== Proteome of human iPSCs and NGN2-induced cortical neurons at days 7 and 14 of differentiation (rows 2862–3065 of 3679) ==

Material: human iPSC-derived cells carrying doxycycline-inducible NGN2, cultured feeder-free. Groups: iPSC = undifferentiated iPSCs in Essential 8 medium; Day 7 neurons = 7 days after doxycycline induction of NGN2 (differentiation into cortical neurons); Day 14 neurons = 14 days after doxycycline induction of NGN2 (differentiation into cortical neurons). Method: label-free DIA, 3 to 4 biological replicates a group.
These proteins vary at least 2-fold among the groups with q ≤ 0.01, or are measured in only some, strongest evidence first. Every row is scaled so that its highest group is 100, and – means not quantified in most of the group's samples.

  EDEM3, ER degradation-enhancing alpha-mannosidase-like protein 3 [Q9BZQ6] | iPSC = 47, Day 7 neurons = 100, Day 14 neurons = 94
  GLS, Glutaminase kidney isoform, mitochondrial [O94925] | iPSC = 50, Day 7 neurons = 97, Day 14 neurons = 100
  ALS2, Alsin [Q96Q42] | iPSC = 48, Day 7 neurons = 96, Day 14 neurons = 100
  JPT2, Jupiter microtubule associated homolog 2 [Q9H910] | iPSC = 100, Day 7 neurons = 45, Day 14 neurons = 46
  APLP2, Amyloid beta precursor like protein 2 [Q06481] | iPSC = 100, Day 7 neurons = 45, Day 14 neurons = 56
  PCYT1B, Choline-phosphate cytidylyltransferase B [Q9Y5K3] | iPSC = 100, Day 7 neurons = 44, Day 14 neurons = 42
  ACTR5, Actin-related protein 5 [Q9H9F9] | iPSC = 100, Day 7 neurons = 46, Day 14 neurons = 45
  ME1, NADP-dependent malic enzyme [P48163] | iPSC = 36, Day 7 neurons = 72, Day 14 neurons = 100
  MEGF8, Multiple epidermal growth factor-like domains protein 8 [Q7Z7M0] | iPSC = 45, Day 7 neurons = 96, Day 14 neurons = 100
  RABL2A, Rab-like protein 2A [Q9UBK7] | iPSC = 39, Day 7 neurons = 78, Day 14 neurons = 100
  RPL27, Large ribosomal subunit protein eL27 [P61353] | iPSC = 100, Day 7 neurons = 55, Day 14 neurons = 42
  ABHD4, (Lyso)-N-acylphosphatidylethanolamine lipase [Q8TB40] | iPSC = 100, Day 7 neurons = –, Day 14 neurons = 28
  BZW1, eIF5-mimic protein 2 [Q7L1Q6] | iPSC = 100, Day 7 neurons = 50, Day 14 neurons = 49
  CACNA1E, Voltage-dependent R-type calcium channel subunit alpha-1E [Q15878] | iPSC = –, Day 7 neurons = 35, Day 14 neurons = 100
  SAFB, Scaffold attachment factor B1 [Q15424] | iPSC = 100, Day 7 neurons = 58, Day 14 neurons = 49
  POLR1F, DNA-directed RNA polymerase I subunit RPA43 [Q3B726] | iPSC = 100, Day 7 neurons = 39, Day 14 neurons = 42
  LEO1, RNA polymerase-associated protein LEO1 [Q8WVC0] | iPSC = 100, Day 7 neurons = 51, Day 14 neurons = 46
  DPY19L1, Protein C-mannosyl-transferase DPY19L1 [Q2PZI1] | iPSC = 31, Day 7 neurons = 64, Day 14 neurons = 100
  MVP, Major vault protein [Q14764] | iPSC = –, Day 7 neurons = 100, Day 14 neurons = 45
  TARS3, Threonine--tRNA ligase 2, cytoplasmic [A2RTX5] | iPSC = 47, Day 7 neurons = 100, Day 14 neurons = 92
  TRIM26, Tripartite motif-containing protein 26 [Q12899] | iPSC = 100, Day 7 neurons = 43, Day 14 neurons = 57
  EFHD2, EF-hand domain-containing protein D2 [Q96C19] | iPSC = 100, Day 7 neurons = 41, Day 14 neurons = 47
  XPO4, Exportin-4 [Q9C0E2] | iPSC = 100, Day 7 neurons = 52, Day 14 neurons = 50
  SMARCD2, SWI/SNF-related matrix-associated actin-dependent regulator of chromatin subfamily D member 2 [Q92925] | iPSC = 100, Day 7 neurons = 66, Day 14 neurons = 49
  CNOT2, CCR4-NOT transcription complex subunit 2 [Q9NZN8] | iPSC = 100, Day 7 neurons = 61, Day 14 neurons = 46
  TMEM256, Transmembrane protein 256 [Q8N2U0] | iPSC = 49, Day 7 neurons = 100, Day 14 neurons = 85
  IRF2, Interferon regulatory factor 2 [P14316] | iPSC = 100, Day 7 neurons = –, Day 14 neurons = 33
  TP53BP2, Apoptosis-stimulating of p53 protein 2 [Q13625] | iPSC = 100, Day 7 neurons = 59, Day 14 neurons = 48
  POLR3E, DNA-directed RNA polymerase III subunit RPC5 [Q9NVU0] | iPSC = 100, Day 7 neurons = 50, Day 14 neurons = 48
  KIRREL1, Kin of IRRE-like protein 1 [Q96J84] | iPSC = 100, Day 7 neurons = 47, Day 14 neurons = 63
  PPP4R2, Serine/threonine-protein phosphatase 4 regulatory subunit 2 [Q9NY27] | iPSC = 100, Day 7 neurons = 52, Day 14 neurons = 44
  CAPN7, Calpain-7 [Q9Y6W3] | iPSC = 44, Day 7 neurons = 100, Day 14 neurons = 89
  NOL8, Nucleolar protein 8 [Q76FK4] | iPSC = 100, Day 7 neurons = 35, Day 14 neurons = 36
  TBC1D16, TBC1 domain family member 16 [Q8TBP0] | iPSC = 40, Day 7 neurons = 93, Day 14 neurons = 100
  PRXL2B, Prostamide/prostaglandin F synthase [Q8TBF2] | iPSC = 46, Day 7 neurons = 80, Day 14 neurons = 100
  SCAMP2, Secretory carrier-associated membrane protein 2 [O15127] | iPSC = 100, Day 7 neurons = 51, Day 14 neurons = 45
  CLN3, Battenin [Q13286] | iPSC = 33, Day 7 neurons = 83, Day 14 neurons = 100
  PNISR, Arginine/serine-rich protein PNISR [Q8TF01] | iPSC = 100, Day 7 neurons = 57, Day 14 neurons = 44
  HSD17B10, 3-hydroxyacyl-CoA dehydrogenase type-2 [Q99714] | iPSC = 49, Day 7 neurons = 78, Day 14 neurons = 100
  NFRKB, Nuclear factor related to kappa-B-binding protein [Q6P4R8] | iPSC = 100, Day 7 neurons = 45, Day 14 neurons = 45
  PTEN, Phosphatidylinositol 3,4,5-trisphosphate 3-phosphatase and dual-specificity protein phosphatase PTEN [P60484] | iPSC = 35, Day 7 neurons = 94, Day 14 neurons = 100
  USP27X, Ubiquitin carboxyl-terminal hydrolase 27 [A6NNY8] | iPSC = 34, Day 7 neurons = 74, Day 14 neurons = 100
  UCK1, Uridine-cytidine kinase 1 [Q9HA47] | iPSC = 100, Day 7 neurons = 40, Day 14 neurons = 48
  CEMIP2, Cell surface hyaluronidase CEMIP2 [Q9UHN6] | iPSC = 49, Day 7 neurons = 66, Day 14 neurons = 100
  MIEN1, Migration and invasion enhancer 1 [Q9BRT3] | iPSC = 42, Day 7 neurons = 100, Day 14 neurons = 63
  RNF213, E3 ubiquitin-protein ligase RNF213 [Q63HN8] | iPSC = 100, Day 7 neurons = 44, Day 14 neurons = 53
  RPS19BP1, Active regulator of SIRT1 [Q86WX3] | iPSC = 100, Day 7 neurons = 47, Day 14 neurons = 55
  PIH1D1, PIH1 domain-containing protein 1 [Q9NWS0] | iPSC = 100, Day 7 neurons = 61, Day 14 neurons = 47
  FKBP14, Peptidyl-prolyl cis-trans isomerase FKBP14 [Q9NWM8] | iPSC = 100, Day 7 neurons = 29, Day 14 neurons = 31
  SERPINB1, Leukocyte elastase inhibitor [P30740] | iPSC = 41, Day 7 neurons = 100, Day 14 neurons = 55
  INIP, SOSS complex subunit C [Q9NRY2] | iPSC = 100, Day 7 neurons = 61, Day 14 neurons = 42
  YIF1A, Protein YIF1A [O95070] | iPSC = 43, Day 7 neurons = 100, Day 14 neurons = 98
  HSD11B2, 11-beta-hydroxysteroid dehydrogenase type 2 [P80365] | iPSC = 100, Day 7 neurons = 48, Day 14 neurons = 38
  ALKBH1, Nucleic acid dioxygenase ALKBH1 [Q13686] | iPSC = 100, Day 7 neurons = 43, Day 14 neurons = 45
  UBXN2B, UBX domain-containing protein 2B [Q14CS0] | iPSC = 41, Day 7 neurons = 80, Day 14 neurons = 100
  ATP13A3, Polyamine-transporting ATPase 13A3 [Q9H7F0] | iPSC = 100, Day 7 neurons = 39, Day 14 neurons = 41
  TP53, Cellular tumor antigen p53 [P04637] | iPSC = 100, Day 7 neurons = –, Day 14 neurons = 40
  SAP30, Histone deacetylase complex subunit SAP30 [O75446] | iPSC = 100, Day 7 neurons = 35, Day 14 neurons = 45
  NHP2, H/ACA ribonucleoprotein complex subunit 2 [Q9NX24] | iPSC = 100, Day 7 neurons = 52, Day 14 neurons = 43
  EDRF1, Erythroid differentiation-related factor 1 [Q3B7T1] | iPSC = 100, Day 7 neurons = 35, Day 14 neurons = 40
  CMC2, COX assembly mitochondrial protein 2 homolog [Q9NRP2] | iPSC = 100, Day 7 neurons = 84, Day 14 neurons = 46
  AMIGO3, Amphoterin-induced protein 3 [Q86WK7] | iPSC = 100, Day 7 neurons = 29, Day 14 neurons = 58
  NTNG2, Netrin-G2 [Q96CW9] | iPSC = –, Day 7 neurons = 41, Day 14 neurons = 100
  ITPR2, Inositol 1,4,5-trisphosphate-gated calcium channel ITPR2 [Q14571] | iPSC = 100, Day 7 neurons = 53, Day 14 neurons = 46
  WDR70, WD repeat-containing protein 70 [Q9NW82] | iPSC = 100, Day 7 neurons = 58, Day 14 neurons = 49
  ADO, 2-aminoethanethiol dioxygenase [Q96SZ5] | iPSC = 46, Day 7 neurons = 100, Day 14 neurons = 90
  BMS1, Ribosome biogenesis protein BMS1 homolog [Q14692] | iPSC = 100, Day 7 neurons = 49, Day 14 neurons = 51
  ERCC6, DNA excision repair protein ERCC-6 [Q03468] | iPSC = 40, Day 7 neurons = 100, Day 14 neurons = 87
  AHDC1, Transcription factor Gibbin [Q5TGY3] | iPSC = 44, Day 7 neurons = 100, Day 14 neurons = 48
  RASSF8, Ras association domain-containing protein 8 [Q8NHQ8] | iPSC = 100, Day 7 neurons = 42, Day 14 neurons = 45
  PCF11, Pre-mRNA cleavage complex 2 protein Pcf11 [O94913] | iPSC = 100, Day 7 neurons = 52, Day 14 neurons = 46
  MFAP1, Microfibrillar-associated protein 1 [P55081] | iPSC = 100, Day 7 neurons = 54, Day 14 neurons = 44
  GPX4, Phospholipid hydroperoxide glutathione peroxidase GPX4 [P36969] | iPSC = 50, Day 7 neurons = 93, Day 14 neurons = 100
  LRIF1, Ligand-dependent nuclear receptor-interacting factor 1 [Q5T3J3] | iPSC = 100, Day 7 neurons = 52, Day 14 neurons = 35
  CD276, CD276 antigen [Q5ZPR3] | iPSC = 50, Day 7 neurons = 85, Day 14 neurons = 100
  ISG15, Ubiquitin-like protein ISG15 [P05161] | iPSC = 100, Day 7 neurons = 62, Day 14 neurons = 39
  EEIG2, EEIG family member 2 [Q5T8I3] | iPSC = 46, Day 7 neurons = 100, Day 14 neurons = 84
  RPL13, Large ribosomal subunit protein eL13 [P26373] | iPSC = 100, Day 7 neurons = 48, Day 14 neurons = 49
  CERS2, Ceramide synthase 2 [Q96G23] | iPSC = 100, Day 7 neurons = 43, Day 14 neurons = 43
  ZSWIM8, Zinc finger SWIM domain-containing protein 8 [A7E2V4] | iPSC = 47, Day 7 neurons = 98, Day 14 neurons = 100
  DOCK6, Dedicator of cytokinesis protein 6 [Q96HP0] | iPSC = 44, Day 7 neurons = 100, Day 14 neurons = 79
  PPCS, Phosphopantothenate--cysteine ligase [Q9HAB8] | iPSC = 48, Day 7 neurons = 100, Day 14 neurons = 79
  MTAP, S-methyl-5'-thioadenosine phosphorylase [Q13126] | iPSC = 100, Day 7 neurons = 71, Day 14 neurons = 50
  KIF7, Kinesin-like protein KIF7 [Q2M1P5] | iPSC = 100, Day 7 neurons = 37, Day 14 neurons = 61
  DALRD3, DALR anticodon-binding domain-containing protein 3 [Q5D0E6] | iPSC = 100, Day 7 neurons = 42, Day 14 neurons = 47
  EML3, Echinoderm microtubule-associated protein-like 3 [Q32P44] | iPSC = 100, Day 7 neurons = 57, Day 14 neurons = 42
  PFKFB4, 6-phosphofructo-2-kinase/fructose-2,6-bisphosphatase 4 [Q16877] | iPSC = 41, Day 7 neurons = 79, Day 14 neurons = 100
  PLTP, Phospholipid transfer protein [P55058] | iPSC = 100, Day 7 neurons = 34, Day 14 neurons = 38
  PLEKHA7, Pleckstrin homology domain-containing family A member 7 [Q6IQ23] | iPSC = 100, Day 7 neurons = –, Day 14 neurons = 31
  CASP9, Caspase-9 [P55211] | iPSC = 40, Day 7 neurons = 100, Day 14 neurons = 96
  COMMD7, COMM domain-containing protein 7 [Q86VX2] | iPSC = 38, Day 7 neurons = 100, Day 14 neurons = 100
  THADA, tRNA (32-2'-O)-methyltransferase regulator THADA [Q6YHU6] | iPSC = 100, Day 7 neurons = 48, Day 14 neurons = 51
  CACYBP, Calcyclin-binding protein [Q9HB71] | iPSC = 100, Day 7 neurons = 62, Day 14 neurons = 50
  DSTN, Destrin [P60981] | iPSC = 46, Day 7 neurons = 100, Day 14 neurons = 100
  RPS7, Small ribosomal subunit protein eS7 [P62081] | iPSC = 100, Day 7 neurons = 51, Day 14 neurons = 47
  RALA, Ras-related protein Ral-A [P11233] | iPSC = 44, Day 7 neurons = 73, Day 14 neurons = 100
  CLASP1, CLIP-associating protein 1 [Q7Z460] | iPSC = 49, Day 7 neurons = 100, Day 14 neurons = 83
  PLSCR3, Phospholipid scramblase 3 [Q9NRY6] | iPSC = 38, Day 7 neurons = 90, Day 14 neurons = 100
  UNC119B, Protein unc-119 homolog B [A6NIH7] | iPSC = 100, Day 7 neurons = 47, Day 14 neurons = 70
  MLYCD, Malonyl-CoA decarboxylase, mitochondrial [O95822] | iPSC = 47, Day 7 neurons = 79, Day 14 neurons = 100
  MYL9, Myosin regulatory light polypeptide 9 [P24844] | iPSC = 100, Day 7 neurons = 69, Day 14 neurons = 49
  TRAPPC1, Trafficking protein particle complex subunit 1 [Q9Y5R8] | iPSC = 48, Day 7 neurons = 100, Day 14 neurons = 89
  HEMK2, Methyltransferase HEMK2 [Q9Y5N5] | iPSC = 38, Day 7 neurons = 86, Day 14 neurons = 100
  KBTBD2, Kelch repeat and BTB domain-containing protein 2 [Q8IY47] | iPSC = 46, Day 7 neurons = 100, Day 14 neurons = 91
  PDCD10, Programmed cell death protein 10 [Q9BUL8] | iPSC = 100, Day 7 neurons = 69, Day 14 neurons = 47
  CALB1, Calbindin [P05937] | iPSC = 100, Day 7 neurons = 58, Day 14 neurons = 43
  CBR4, 3-oxoacyl-[acyl-carrier-protein] reductase [Q8N4T8] | iPSC = 48, Day 7 neurons = 99, Day 14 neurons = 100
  PWP1, Periodic tryptophan protein 1 homolog [Q13610] | iPSC = 100, Day 7 neurons = 61, Day 14 neurons = 49
  CHD1L, Chromodomain-helicase-DNA-binding protein 1-like [Q86WJ1] | iPSC = 100, Day 7 neurons = 47, Day 14 neurons = 54
  ECHDC1, Ethylmalonyl-CoA decarboxylase [Q9NTX5] | iPSC = 100, Day 7 neurons = 64, Day 14 neurons = 49
  FAM107B, Protein FAM107B [Q9H098] | iPSC = 42, Day 7 neurons = 100, Day 14 neurons = 62
  DDX55, ATP-dependent RNA helicase DDX55 [Q8NHQ9] | iPSC = 100, Day 7 neurons = 47, Day 14 neurons = 50
  PLD2, Phospholipase D2 [O14939] | iPSC = 100, Day 7 neurons = 41, Day 14 neurons = 51
  NDUFA7, NADH dehydrogenase [ubiquinone] 1 alpha subcomplex subunit 7 [O95182] | iPSC = 49, Day 7 neurons = 100, Day 14 neurons = 99
  THOC3, THO complex subunit 3 [Q96J01] | iPSC = 100, Day 7 neurons = 49, Day 14 neurons = 48
  PPP1R18, Phostensin [Q6NYC8] | iPSC = 44, Day 7 neurons = 100, Day 14 neurons = 64
  DIS3L2, DIS3-like exonuclease 2 [Q8IYB7] | iPSC = 48, Day 7 neurons = 89, Day 14 neurons = 100
  NDUFB9, NADH dehydrogenase [ubiquinone] 1 beta subcomplex subunit 9 [Q9Y6M9] | iPSC = 43, Day 7 neurons = 89, Day 14 neurons = 100
  FPGS, Folylpolyglutamate synthase, mitochondrial [Q05932] | iPSC = 100, Day 7 neurons = 24, Day 14 neurons = 38
  SBDS, Ribosome maturation protein SBDS [Q9Y3A5] | iPSC = 48, Day 7 neurons = 100, Day 14 neurons = 84
  TCF20, Transcription factor 20 [Q9UGU0] | iPSC = 100, Day 7 neurons = 59, Day 14 neurons = 46
  NSUN5, 28S rRNA (cytosine-C(5))-methyltransferase [Q96P11] | iPSC = 100, Day 7 neurons = 49, Day 14 neurons = 58
  CAPN1, Calpain-1 catalytic subunit [P07384] | iPSC = 100, Day 7 neurons = 49, Day 14 neurons = 59
  TPBGL, Trophoblast glycoprotein-like [P0DKB5] | iPSC = –, Day 7 neurons = 37, Day 14 neurons = 100
  NRXN3, Neurexin-3 [Q9Y4C0] | iPSC = –, Day 7 neurons = 42, Day 14 neurons = 100
  FXYD6, FXYD domain-containing ion transport regulator 6 [Q9H0Q3] | iPSC = –, Day 7 neurons = 48, Day 14 neurons = 100
  ITGA5, Integrin alpha-5 [P08648] | iPSC = 100, Day 7 neurons = 47, Day 14 neurons = 50
  UNK, RING finger protein unkempt homolog [Q9C0B0] | iPSC = 35, Day 7 neurons = 100, Day 14 neurons = 67
  GTF2F1, General transcription factor IIF subunit 1 [P35269] | iPSC = 100, Day 7 neurons = 64, Day 14 neurons = 45
  CREB1, Cyclic AMP-responsive element-binding protein 1 [P16220] | iPSC = 100, Day 7 neurons = 47, Day 14 neurons = 44
  TRIM11, E3 ubiquitin-protein ligase TRIM11 [Q96F44] | iPSC = 100, Day 7 neurons = 43, Day 14 neurons = 46
  ASL, Argininosuccinate lyase [P04424] | iPSC = 47, Day 7 neurons = 78, Day 14 neurons = 100
  SCN2A, Sodium channel protein type 2 subunit alpha [Q99250] | iPSC = –, Day 7 neurons = 43, Day 14 neurons = 100
  POLR1D, DNA-directed RNA polymerases I and III subunit RPAC2 [P0DPB6] | iPSC = 100, Day 7 neurons = 46, Day 14 neurons = 49
  TRUB2, Pseudouridylate synthase TRUB2, mitochondrial [O95900] | iPSC = 100, Day 7 neurons = 41, Day 14 neurons = 62
  SLC19A1, Reduced folate transporter [P41440] | iPSC = 100, Day 7 neurons = 41, Day 14 neurons = 65
  DLG1, Disks large homolog 1 [Q12959] | iPSC = 100, Day 7 neurons = 59, Day 14 neurons = 48
  HMG20B, SWI/SNF-related matrix-associated actin-dependent regulator of chromatin subfamily E member 1-related [Q9P0W2] | iPSC = 100, Day 7 neurons = 37, Day 14 neurons = 49
  EPHA3, Ephrin type-A receptor 3 [P29320] | iPSC = –, Day 7 neurons = 43, Day 14 neurons = 100
  MCFD2, Multiple coagulation factor deficiency protein 2 [Q8NI22] | iPSC = 18, Day 7 neurons = 100, Day 14 neurons = 25
  SLC44A2, Choline transporter-like protein 2 [Q8IWA5] | iPSC = 46, Day 7 neurons = 73, Day 14 neurons = 100
  LRSAM1, E3 ubiquitin-protein ligase LRSAM1 [Q6UWE0] | iPSC = 48, Day 7 neurons = 98, Day 14 neurons = 100
  SH3GL1, Endophilin-A2 [Q99961] | iPSC = 100, Day 7 neurons = 49, Day 14 neurons = 60
  PPM1A, Protein phosphatase 1A [P35813] | iPSC = 45, Day 7 neurons = 100, Day 14 neurons = 91
  OPLAH, 5-oxoprolinase [O14841] | iPSC = 100, Day 7 neurons = 84, Day 14 neurons = 45
  PSMD5, 26S proteasome non-ATPase regulatory subunit 5 [Q16401] | iPSC = 100, Day 7 neurons = 67, Day 14 neurons = 49
  SLC3A2, Amino acid transporter heavy chain SLC3A2 [P08195] | iPSC = 49, Day 7 neurons = 66, Day 14 neurons = 100
  ATP6V0C, V-type proton ATPase 16 kDa proteolipid subunit c [P27449] | iPSC = 30, Day 7 neurons = 57, Day 14 neurons = 100
  EHBP1, EH domain-binding protein 1 [Q8NDI1] | iPSC = 41, Day 7 neurons = 96, Day 14 neurons = 100
  ALG10/ALG10B, Dol-P-Glc:Glc(2)Man(9)GlcNAc(2)-PP-Dol alpha-1,2-glucosyltransferase [Q5BKT4] | iPSC = 35, Day 7 neurons = 100, Day 14 neurons = 90
  NCDN, Neurochondrin [Q9UBB6] | iPSC = 48, Day 7 neurons = 85, Day 14 neurons = 100
  RAB10, Ras-related protein Rab-10 [P61026] | iPSC = 49, Day 7 neurons = 86, Day 14 neurons = 100
  ENTPD6, Ectonucleoside triphosphate diphosphohydrolase 6 [O75354] | iPSC = 39, Day 7 neurons = 90, Day 14 neurons = 100
  MCOLN1, Mucolipin-1 [Q9GZU1] | iPSC = 27, Day 7 neurons = 64, Day 14 neurons = 100
  RRAGD, Ras-related GTP-binding protein D [Q9NQL2] | iPSC = 45, Day 7 neurons = 100, Day 14 neurons = 100
  SYPL1, Synaptophysin-like protein 1 [Q16563] | iPSC = 100, Day 7 neurons = 35, Day 14 neurons = 41
  NDUFS5, NADH dehydrogenase [ubiquinone] iron-sulfur protein 5 [O43920] | iPSC = 50, Day 7 neurons = 100, Day 14 neurons = 78
  GNG8, Guanine nucleotide-binding protein G(I)/G(S)/G(O) subunit gamma-8 [Q9UK08] | iPSC = –, Day 7 neurons = 100, Day 14 neurons = 43
  HIBADH, 3-hydroxyisobutyrate dehydrogenase, mitochondrial [P31937] | iPSC = 47, Day 7 neurons = 100, Day 14 neurons = 87
  PPP1R2, Protein phosphatase inhibitor 2 [P41236] | iPSC = 41, Day 7 neurons = 100, Day 14 neurons = 69
  MAN2C1, Alpha-mannosidase 2C1 [Q9NTJ4] | iPSC = 44, Day 7 neurons = 100, Day 14 neurons = 98
  PAF1, RNA polymerase II-associated factor 1 homolog [Q8N7H5] | iPSC = 100, Day 7 neurons = 52, Day 14 neurons = 49
  CA14, Carbonic anhydrase 14 [Q9ULX7] | iPSC = 100, Day 7 neurons = 41, Day 14 neurons = 59
  TAF1A, TATA box-binding protein-associated factor RNA polymerase I subunit A [Q15573] | iPSC = 100, Day 7 neurons = 33, Day 14 neurons = 43
  AMPD2, AMP deaminase 2 [Q01433] | iPSC = 50, Day 7 neurons = 70, Day 14 neurons = 100
  PVR, Poliovirus receptor [P15151] | iPSC = 46, Day 7 neurons = 61, Day 14 neurons = 100
  ANKRD54, Ankyrin repeat domain-containing protein 54 [Q6NXT1] | iPSC = 36, Day 7 neurons = 100, Day 14 neurons = 90
  EME1, Structure-specific endonuclease subunit EME1 [Q96AY2] | iPSC = 100, Day 7 neurons = 31, Day 14 neurons = 41
  MCC, Colorectal mutant cancer protein [P23508] | iPSC = 45, Day 7 neurons = 100, Day 14 neurons = 59
  NHEJ1, Non-homologous end-joining factor 1 [Q9H9Q4] | iPSC = 40, Day 7 neurons = 100, Day 14 neurons = 53
  TXNDC12, Thioredoxin domain-containing protein 12 [O95881] | iPSC = 100, Day 7 neurons = 48, Day 14 neurons = 41
  CENPE, Centromere-associated protein E [Q02224] | iPSC = 100, Day 7 neurons = –, Day 14 neurons = 30
  RPS6, Small ribosomal subunit protein eS6 [P62753] | iPSC = 100, Day 7 neurons = 45, Day 14 neurons = 48
  EFNB1, Ephrin-B1 [P98172] | iPSC = 100, Day 7 neurons = 34, Day 14 neurons = 61
  GPATCH8, G patch domain-containing protein 8 [Q9UKJ3] | iPSC = 100, Day 7 neurons = 61, Day 14 neurons = 47
  ZNHIT2, Zinc finger HIT domain-containing protein 2 [Q9UHR6] | iPSC = 100, Day 7 neurons = 32, Day 14 neurons = 53
  SIRPA, Tyrosine-protein phosphatase non-receptor type substrate 1 [P78324] | iPSC = 45, Day 7 neurons = 62, Day 14 neurons = 100
  CACHD1, VWFA and cache domain-containing protein 1 [Q5VU97] | iPSC = 100, Day 7 neurons = 29, Day 14 neurons = 70
  FSCN1, Fascin [Q16658] | iPSC = 46, Day 7 neurons = 100, Day 14 neurons = 70
  SLC23A2, Solute carrier family 23 member 2 [Q9UGH3] | iPSC = 38, Day 7 neurons = 76, Day 14 neurons = 100
  ALDH7A1, Alpha-aminoadipic semialdehyde dehydrogenase [P49419] | iPSC = 50, Day 7 neurons = 88, Day 14 neurons = 100
  PTPRF, Receptor-type tyrosine-protein phosphatase F [P10586] | iPSC = 98, Day 7 neurons = 49, Day 14 neurons = 100
  HERC1, Probable E3 ubiquitin-protein ligase HERC1 [Q15751] | iPSC = 49, Day 7 neurons = 97, Day 14 neurons = 100
  BNIP3L, BCL2/adenovirus E1B 19 kDa protein-interacting protein 3-like [O60238] | iPSC = 32, Day 7 neurons = 100, Day 14 neurons = 100
  TMEM177, Transmembrane protein 177 [Q53S58] | iPSC = 34, Day 7 neurons = 24, Day 14 neurons = 100
  GNA12, Guanine nucleotide-binding protein subunit alpha-12 [Q03113] | iPSC = 100, Day 7 neurons = 42, Day 14 neurons = 73
  IMP3, U3 small nucleolar ribonucleoprotein protein IMP3 [Q9NV31] | iPSC = 100, Day 7 neurons = 50, Day 14 neurons = 52
  ADNP2, Activity-dependent neuroprotector homeobox protein 2 [Q6IQ32] | iPSC = 100, Day 7 neurons = 36, Day 14 neurons = 52
  ATP13A2, Polyamine-transporting ATPase 13A2 [Q9NQ11] | iPSC = 44, Day 7 neurons = 34, Day 14 neurons = 100
  CHAT, Choline O-acetyltransferase [P28329] | iPSC = –, Day 7 neurons = 33, Day 14 neurons = 100
  MPC2, Mitochondrial pyruvate carrier 2 [O95563] | iPSC = 41, Day 7 neurons = 90, Day 14 neurons = 100
  PCBP1, Poly(rC)-binding protein 1 [Q15365] | iPSC = 100, Day 7 neurons = 60, Day 14 neurons = 48
  PARD6A, Partitioning defective 6 homolog alpha [Q9NPB6] | iPSC = 44, Day 7 neurons = 100, Day 14 neurons = 100
  NHSL1, NHS-like protein 1 [Q5SYE7] | iPSC = 100, Day 7 neurons = 37, Day 14 neurons = 42
  TOX4, TOX high mobility group box family member 4 [O94842] | iPSC = 100, Day 7 neurons = 59, Day 14 neurons = 49
  SLC27A1, Long-chain fatty acid transport protein 1 [Q6PCB7] | iPSC = 45, Day 7 neurons = 86, Day 14 neurons = 100
  HEXIM1, Protein HEXIM1 [O94992] | iPSC = 100, Day 7 neurons = 83, Day 14 neurons = 49
  PUDP, Pseudouridine-5'-phosphatase [Q08623] | iPSC = 45, Day 7 neurons = 100, Day 14 neurons = 79
  CAAP1, Caspase activity and apoptosis inhibitor 1 [Q9H8G2] | iPSC = 100, Day 7 neurons = 42, Day 14 neurons = 45
  NLGN1, Neuroligin-1 [Q8N2Q7] | iPSC = 34, Day 7 neurons = 100, Day 14 neurons = 97
  RPS26, Small ribosomal subunit protein eS26 [P62854] | iPSC = 100, Day 7 neurons = 44, Day 14 neurons = 56
  GATAD1, GATA zinc finger domain-containing protein 1 [Q8WUU5] | iPSC = 100, Day 7 neurons = 40, Day 14 neurons = 51
  COIL, Coilin [P38432] | iPSC = 100, Day 7 neurons = 52, Day 14 neurons = 49
  GNG7, Guanine nucleotide-binding protein G(I)/G(S)/G(O) subunit gamma-7 [O60262] | iPSC = 29, Day 7 neurons = 80, Day 14 neurons = 100